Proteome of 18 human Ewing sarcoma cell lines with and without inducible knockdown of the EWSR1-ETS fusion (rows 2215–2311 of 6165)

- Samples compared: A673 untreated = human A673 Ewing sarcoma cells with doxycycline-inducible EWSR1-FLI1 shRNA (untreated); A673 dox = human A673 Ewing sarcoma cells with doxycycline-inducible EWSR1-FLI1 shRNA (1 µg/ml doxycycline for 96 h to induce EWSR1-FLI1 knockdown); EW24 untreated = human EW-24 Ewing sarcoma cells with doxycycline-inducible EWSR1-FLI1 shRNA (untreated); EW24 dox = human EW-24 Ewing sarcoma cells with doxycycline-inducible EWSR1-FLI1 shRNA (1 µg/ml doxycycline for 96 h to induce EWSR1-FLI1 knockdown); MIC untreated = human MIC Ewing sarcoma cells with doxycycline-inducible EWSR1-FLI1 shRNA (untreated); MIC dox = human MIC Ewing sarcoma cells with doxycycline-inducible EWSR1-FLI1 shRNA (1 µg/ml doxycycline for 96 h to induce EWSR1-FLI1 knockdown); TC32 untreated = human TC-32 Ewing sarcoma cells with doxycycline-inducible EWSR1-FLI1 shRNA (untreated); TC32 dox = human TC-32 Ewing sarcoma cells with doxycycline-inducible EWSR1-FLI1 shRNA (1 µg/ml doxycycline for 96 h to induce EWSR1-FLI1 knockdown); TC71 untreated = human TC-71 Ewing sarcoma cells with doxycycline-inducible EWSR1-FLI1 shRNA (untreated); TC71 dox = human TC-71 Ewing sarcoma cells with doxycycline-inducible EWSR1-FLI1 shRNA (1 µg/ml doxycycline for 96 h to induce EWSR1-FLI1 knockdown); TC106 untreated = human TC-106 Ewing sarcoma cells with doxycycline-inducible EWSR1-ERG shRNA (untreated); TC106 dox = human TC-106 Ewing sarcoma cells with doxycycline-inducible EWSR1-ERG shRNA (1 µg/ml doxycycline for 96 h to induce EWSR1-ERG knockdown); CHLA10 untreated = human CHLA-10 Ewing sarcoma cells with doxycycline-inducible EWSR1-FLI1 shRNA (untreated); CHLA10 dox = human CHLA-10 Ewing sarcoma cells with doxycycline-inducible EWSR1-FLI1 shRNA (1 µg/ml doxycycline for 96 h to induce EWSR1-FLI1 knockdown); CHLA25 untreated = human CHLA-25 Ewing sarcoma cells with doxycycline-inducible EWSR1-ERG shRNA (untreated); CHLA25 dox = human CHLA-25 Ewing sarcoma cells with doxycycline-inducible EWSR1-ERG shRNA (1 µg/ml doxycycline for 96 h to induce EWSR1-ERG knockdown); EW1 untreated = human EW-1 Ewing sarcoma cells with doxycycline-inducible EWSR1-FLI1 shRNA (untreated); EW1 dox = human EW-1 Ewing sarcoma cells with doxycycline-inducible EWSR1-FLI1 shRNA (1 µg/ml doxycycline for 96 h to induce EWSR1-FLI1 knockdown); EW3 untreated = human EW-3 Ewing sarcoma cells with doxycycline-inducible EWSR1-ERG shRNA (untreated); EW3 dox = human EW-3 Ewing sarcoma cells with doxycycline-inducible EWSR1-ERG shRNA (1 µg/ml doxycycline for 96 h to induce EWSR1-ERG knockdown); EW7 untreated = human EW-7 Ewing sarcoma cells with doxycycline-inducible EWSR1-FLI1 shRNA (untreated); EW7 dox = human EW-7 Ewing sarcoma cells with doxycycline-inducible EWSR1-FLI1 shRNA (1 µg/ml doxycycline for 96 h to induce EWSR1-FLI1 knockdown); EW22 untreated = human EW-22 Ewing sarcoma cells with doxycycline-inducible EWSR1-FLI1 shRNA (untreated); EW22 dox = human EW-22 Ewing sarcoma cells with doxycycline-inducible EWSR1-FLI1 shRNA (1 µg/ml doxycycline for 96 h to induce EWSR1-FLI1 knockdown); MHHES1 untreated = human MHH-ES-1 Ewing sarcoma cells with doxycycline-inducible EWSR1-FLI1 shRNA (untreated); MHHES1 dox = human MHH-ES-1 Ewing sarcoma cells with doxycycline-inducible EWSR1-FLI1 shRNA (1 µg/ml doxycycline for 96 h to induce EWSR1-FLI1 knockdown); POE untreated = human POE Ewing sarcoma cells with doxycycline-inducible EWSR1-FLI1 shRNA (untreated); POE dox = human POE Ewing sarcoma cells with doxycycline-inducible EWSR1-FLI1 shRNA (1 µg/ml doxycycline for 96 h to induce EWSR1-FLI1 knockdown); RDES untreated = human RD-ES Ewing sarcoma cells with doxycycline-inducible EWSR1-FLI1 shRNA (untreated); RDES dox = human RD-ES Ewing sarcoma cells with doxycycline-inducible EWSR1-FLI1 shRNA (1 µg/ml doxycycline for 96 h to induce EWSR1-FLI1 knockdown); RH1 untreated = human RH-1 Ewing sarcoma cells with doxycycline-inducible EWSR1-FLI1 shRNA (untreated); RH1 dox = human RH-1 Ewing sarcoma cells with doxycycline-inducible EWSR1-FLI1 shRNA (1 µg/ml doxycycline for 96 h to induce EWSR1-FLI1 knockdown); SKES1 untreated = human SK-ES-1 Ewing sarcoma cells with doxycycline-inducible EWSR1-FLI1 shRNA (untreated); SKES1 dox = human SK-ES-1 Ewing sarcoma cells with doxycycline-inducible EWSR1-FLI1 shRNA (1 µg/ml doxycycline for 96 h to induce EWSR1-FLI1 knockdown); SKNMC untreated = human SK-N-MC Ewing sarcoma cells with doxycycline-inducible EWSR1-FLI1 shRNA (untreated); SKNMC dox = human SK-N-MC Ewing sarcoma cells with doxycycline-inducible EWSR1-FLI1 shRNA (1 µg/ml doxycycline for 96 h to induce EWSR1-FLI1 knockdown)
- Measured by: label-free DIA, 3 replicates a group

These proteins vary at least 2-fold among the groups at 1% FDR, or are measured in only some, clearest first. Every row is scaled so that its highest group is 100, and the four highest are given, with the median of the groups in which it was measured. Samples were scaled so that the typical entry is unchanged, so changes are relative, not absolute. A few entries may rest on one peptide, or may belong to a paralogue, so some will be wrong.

- TELO2  EW24 untreated (100), EW24 dox (90), EW7 untreated (79), EW3 untreated (73), median of 36 (55)
- CCDC51  TC71 dox (100), TC71 untreated (93), CHLA25 untreated (66), CHLA25 dox (64), median of 26 (36)
- CUX1  CHLA25 dox (100), CHLA25 untreated (88), TC106 dox (85), SKES1 dox (76), median of 36 (37)
- LTN1  EW1 untreated (100), EW1 dox (100), SKES1 untreated (88), SKNMC untreated (84), median of 28 (48)
- MRPS25  TC71 dox (100), TC71 untreated (93), TC32 untreated (79), TC32 dox (73), median of 36 (40)
- TTF2  EW1 untreated (100), POE dox (94), EW1 dox (91), POE untreated (87), median of 36 (44)
- POLR1E  EW1 untreated (100), TC71 untreated (87), EW1 dox (75), A673 untreated (71), median of 32 (44)
- GGH  MIC untreated (100), MIC dox (96), CHLA10 untreated (94), CHLA10 dox (92), median of 36 (35)
- RBL1  EW1 dox (100), TC106 untreated (78), EW22 dox (71), EW1 untreated (66), median of 36 (24)
- TIMM22  EW1 dox (100), EW3 untreated (94), EW1 untreated (90), EW7 dox (89), median of 36 (64)
- ACOT13  EW1 dox (100), CHLA10 dox (89), CHLA10 untreated (82), EW1 untreated (75), median of 36 (47)
- RABGAP1  POE untreated (100), POE dox (98), SKES1 untreated (94), SKES1 dox (82), median of 36 (43)
- NCSTN  CHLA10 dox (100), EW22 dox (90), CHLA10 untreated (64), EW24 dox (64), median of 36 (37)
- RAP1GDS1  RDES dox (100), EW7 dox (89), TC32 dox (80), A673 dox (79), median of 36 (55)
- FLOT2  POE untreated (100), CHLA25 dox (97), MIC dox (93), CHLA25 untreated (93), median of 30 (55)
- TUBA8  EW22 untreated (100), EW22 dox (97), TC106 untreated (93), TC106 dox (82), median of 36 (46)
- AASDHPPT  SKNMC untreated (100), SKNMC dox (91), MHHES1 untreated (61), A673 untreated (57), median of 36 (38)
- SBF1  TC71 untreated (100), EW1 dox (99), EW1 untreated (99), POE untreated (77), median of 36 (32)
- ERLEC1  A673 dox (100), TC106 untreated (82), TC32 dox (73), TC106 dox (70), median of 18 (48)
- SNX12  CHLA25 untreated (100), CHLA25 dox (86), CHLA10 dox (77), CHLA10 untreated (74), median of 36 (32)
- UBE2I  CHLA25 untreated (100), CHLA25 dox (87), EW22 untreated (83), TC106 dox (81), median of 36 (51)
- NCAPD3  MHHES1 untreated (100), TC71 untreated (82), A673 untreated (82), RDES untreated (77), median of 36 (49)
- NADSYN1  SKES1 dox (100), SKES1 untreated (75), A673 dox (27), TC106 dox (24), median of 24 (20)
- KIF14  POE untreated (100), POE dox (89), RH1 untreated (57), RH1 dox (55), median of 28 (25)
- EED  TC32 dox (100), A673 dox (98), RH1 untreated (89), MHHES1 untreated (87), median of 34 (44)
- AGPAT5  EW1 dox (100), CHLA10 untreated (94), EW3 untreated (94), CHLA10 dox (91), median of 32 (50)
- QKI  MIC untreated (100), MIC dox (100), EW7 dox (99), CHLA10 dox (96), median of 36 (56)
- BCAT2  EW7 dox (100), CHLA10 dox (86), CHLA10 untreated (77), SKNMC dox (75), median of 36 (38)
- CSNK1A1  TC32 dox (100), TC32 untreated (99), RH1 untreated (96), RH1 dox (94), median of 36 (54)
- NPC2  A673 dox (100), RDES dox (87), EW7 dox (69), TC32 dox (59), median of 32 (31)
- METTL1  MIC dox (100), MIC untreated (93), CHLA10 untreated (74), CHLA10 dox (69), median of 34 (28)
- LRRC47  SKNMC untreated (100), SKNMC dox (99), SKES1 dox (93), SKES1 untreated (86), median of 36 (33)
- SLC27A4  EW22 dox (100), EW22 untreated (87), SKES1 dox (86), SKES1 untreated (79), median of 36 (34)
- HDHD5  MIC untreated (100), TC71 untreated (96), MIC dox (95), CHLA25 dox (84), median of 36 (51)
- AMBRA1  EW22 dox (100), EW22 untreated (96), RDES dox (55), RDES untreated (54), median of 10 (7)
- P4HTM  MIC dox (100), MIC untreated (94), TC71 untreated (32), RH1 dox (22), median of 12 (21)
- SLC25A6  A673 untreated (100), CHLA10 untreated (90), EW22 untreated (78), RH1 untreated (76), median of 36 (47)
- ARL3  CHLA25 untreated (100), CHLA25 dox (79), MIC dox (60), CHLA10 dox (58), median of 36 (36)
- DNAH5  RDES dox (100), TC32 dox (91), MHHES1 dox (90), TC32 untreated (67), median of 36 (33)
- PPP2R2D  EW3 dox (100), POE untreated (92), EW3 untreated (88), POE dox (82), median of 30 (40)
- PAFAH1B3  CHLA10 untreated (100), CHLA10 dox (94), EW3 dox (68), EW3 untreated (64), median of 36 (40)
- KCNB1  TC32 dox (100), A673 untreated (90), RH1 dox (88), RH1 untreated (86), median of 18 (42)
- SLC25A13  RH1 dox (100), SKES1 dox (92), SKNMC dox (73), RH1 untreated (72), median of 32 (40)
- ZNF385A  TC106 dox (100), EW1 dox (96), TC106 untreated (93), EW7 dox (76), median of 36 (36)
- TPP2  TC71 untreated (100), TC71 dox (84), SKNMC untreated (80), SKNMC dox (73), median of 36 (32)
- DNAJC8  SKES1 dox (100), TC71 untreated (100), SKES1 untreated (92), EW22 dox (83), median of 36 (65)
- TIMM23  TC106 untreated (100), EW1 dox (96), RH1 dox (80), SKNMC untreated (79), median of 20 (27)
- METTL13  EW3 dox (100), EW3 untreated (94), TC71 untreated (79), TC32 untreated (78), median of 36 (43)
- QRICH1  EW3 dox (100), EW3 untreated (99), MIC untreated (92), TC71 untreated (89), median of 36 (37)
- ARL2BP  RDES dox (100), EW22 untreated (96), EW22 dox (81), SKNMC untreated (74), median of 34 (32)
- FOXP1  MIC dox (100), MIC untreated (93), CHLA10 untreated (39), A673 dox (37), median of 16 (29)
- WDR43  TC71 untreated (100), TC71 dox (94), EW1 untreated (86), MIC untreated (69), median of 36 (42)
- PRRC1  SKNMC untreated (100), SKNMC dox (91), RDES dox (71), TC106 dox (65), median of 36 (49)
- AAMP  MHHES1 dox (100), RDES dox (78), RH1 dox (77), MHHES1 untreated (74), median of 36 (34)
- BRAT1  EW24 untreated (100), CHLA10 dox (98), EW24 dox (97), CHLA10 untreated (92), median of 36 (62)
- HADHA  EW7 dox (100), EW7 untreated (90), EW1 dox (69), TC71 dox (62), median of 36 (46)
- HMGB1  TC71 untreated (100), CHLA25 untreated (96), TC106 untreated (93), TC106 dox (86), median of 36 (44)
- CSRP2  EW24 dox (100), POE dox (91), EW24 untreated (71), EW3 dox (62), median of 20 (25)
- MACROH2A2  EW3 dox (100), CHLA10 untreated (98), CHLA10 dox (95), POE dox (77), median of 36 (34)
- APOE  TC106 dox (100), EW7 dox (91), CHLA10 untreated (82), CHLA10 dox (81), median of 36 (50)
- IBTK  SKNMC untreated (100), SKNMC dox (70), MHHES1 untreated (49), MHHES1 dox (43), median of 12 (23)
- MAPK8IP3  MIC untreated (100), TC71 dox (100), RH1 dox (100), MIC dox (98), median of 36 (81)
- NBN  RH1 untreated (100), RH1 dox (100), MHHES1 dox (90), MIC untreated (73), median of 32 (51)
- NUDCD3  SKNMC untreated (100), SKNMC dox (90), CHLA10 untreated (70), RH1 dox (65), median of 34 (40)
- KDM4B  CHLA10 dox (100), EW24 dox (81), A673 dox (80), CHLA10 untreated (80), median of 34 (57)
- SCAF1  CHLA10 dox (100), CHLA10 untreated (100), EW7 dox (65), EW3 dox (60), median of 30 (36)
- DDX56  EW1 untreated (100), EW1 dox (92), TC71 untreated (88), TC32 dox (82), median of 36 (36)
- KTI12  TC71 untreated (100), EW22 untreated (95), CHLA10 untreated (87), MHHES1 dox (81), median of 30 (62)
- DTYMK  TC106 dox (100), TC32 untreated (94), TC106 untreated (92), TC32 dox (86), median of 36 (56)
- MCCC1  EW22 dox (100), EW1 dox (96), EW22 untreated (91), EW1 untreated (67), median of 28 (44)
- TUBB3  RDES dox (100), RDES untreated (82), EW3 dox (71), CHLA10 untreated (60), median of 36 (33)
- UQCR10  RH1 dox (100), EW7 untreated (96), MHHES1 dox (87), MHHES1 untreated (86), median of 36 (55)
- NOC3L  EW1 dox (100), TC71 untreated (99), MHHES1 dox (94), RDES untreated (93), median of 36 (60)
- NIPBL  EW7 dox (100), MIC dox (93), EW24 dox (92), TC106 dox (79), median of 32 (47)
- VPS25  TC71 untreated (100), CHLA25 dox (93), TC71 dox (89), TC106 dox (85), median of 36 (38)
- PLEKHA2  TC32 untreated (100), TC32 dox (82), EW22 untreated (68), EW22 dox (55), median of 16 (32)
- RBFOX2  MIC dox (100), EW3 dox (96), MIC untreated (82), POE dox (79), median of 36 (45)
- PRKAR2B  CHLA10 dox (100), EW22 dox (59), EW24 dox (51), CHLA10 untreated (45), median of 28 (21)
- NDUFS2  CHLA10 dox (100), TC106 dox (94), CHLA10 untreated (82), TC106 untreated (65), median of 36 (33)
- PYGB  EW7 dox (100), RDES dox (92), A673 dox (87), EW7 untreated (81), median of 36 (46)
- LSG1  EW1 untreated (100), RH1 dox (98), RH1 untreated (91), EW1 dox (75), median of 34 (40)
- BCR  EW22 untreated (100), EW22 dox (97), TC106 untreated (64), CHLA25 untreated (61), median of 28 (31)
- KIRREL1  A673 dox (100), A673 untreated (85), MIC untreated (70), EW7 dox (69), median of 36 (37)
- UBXN6  CHLA25 untreated (100), EW22 untreated (85), SKNMC untreated (77), CHLA25 dox (70), median of 32 (46)
- MPHOSPH6  A673 untreated (100), EW7 untreated (78), A673 dox (59), EW7 dox (57), median of 14 (42)
- SPAG7  EW1 dox (100), EW1 untreated (90), SKES1 dox (74), EW7 dox (71), median of 36 (49)
- PTPN13  TC106 dox (100), TC32 untreated (92), SKES1 dox (83), TC32 dox (81), median of 34 (50)
- THUMPD1  EW22 dox (100), MHHES1 dox (96), CHLA10 untreated (94), CHLA10 dox (91), median of 36 (53)
- HSPA4L  A673 dox (100), CHLA10 untreated (88), TC106 dox (82), EW3 dox (80), median of 34 (55)
- LMAN1  EW24 dox (100), EW24 untreated (88), A673 dox (75), MHHES1 dox (60), median of 36 (37)
- OXA1L  TC32 untreated (100), TC32 dox (100), TC106 untreated (87), MHHES1 dox (83), median of 36 (38)
- BPHL  EW3 dox (100), EW3 untreated (96), EW7 dox (82), CHLA10 dox (64), median of 26 (32)
- PPIE  EW24 dox (100), CHLA10 untreated (92), CHLA10 dox (92), EW24 untreated (89), median of 34 (40)
- CLCN3  TC71 untreated (100), TC32 untreated (77), TC32 dox (73), EW1 untreated (72), median of 34 (42)
- GTF2F1  TC71 untreated (100), RH1 untreated (74), CHLA10 untreated (70), CHLA10 dox (69), median of 36 (49)
- ECSIT  RH1 dox (100), POE untreated (97), RH1 untreated (93), POE dox (91), median of 36 (51)
- FASTKD2  EW1 untreated (100), TC71 untreated (88), EW1 dox (88), MHHES1 untreated (84), median of 34 (60)